Protein profiles of normal human palmar fascia and Dupuytren's cord and nodule tissue

Dupuytren's disease is a fibroproliferative disorder of the palmar fascia in which collagen-rich cords and cell-dense nodules form and pull the fingers into flexion. Surgical tissue from Dupuytren's patients was separated into cord and nodule, and normal palmar fascia was taken from patients having carpal tunnel surgery. Tissue explants were briefly cultured in medium containing heavy lysine and then extracted with guanidine hydrochloride without chondroitinase pre-treatment. Proteins were compared by label-free spectral counting.

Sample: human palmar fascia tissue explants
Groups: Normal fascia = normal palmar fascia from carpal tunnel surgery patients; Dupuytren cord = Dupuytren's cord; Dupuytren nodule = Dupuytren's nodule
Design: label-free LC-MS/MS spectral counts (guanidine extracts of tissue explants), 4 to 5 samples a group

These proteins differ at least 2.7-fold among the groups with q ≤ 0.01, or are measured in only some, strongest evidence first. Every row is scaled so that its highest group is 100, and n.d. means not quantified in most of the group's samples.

| gene | description | Normal fascia | Dupuytren cord | Dupuytren nodule |
| --- | --- | --- | --- | --- |
| COL14A1 | Collagen alpha-1(XIV) chain | 3 | 67 | 100 |
| CLU | Clusterin | 100 | 12 | 7 |
| VTN | Vitronectin | 100 | 8 | 6 |
| CILP | Cartilage intermediate layer protein 1 | 100 | 12 | 6 |
| COL3A1 | Collagen alpha-1(III) chain | 31 | 93 | 100 |

Type III and type XIV collagens reach their highest levels in nodule, with cord next, which fits accumulation of collagen-rich matrix in Dupuytren's tissue. Cartilage intermediate layer protein 1, clusterin and vitronectin are highest in normal fascia. Clusterin and vitronectin also circulate in plasma, and the controls come from carpal tunnel patients, not healthy hands.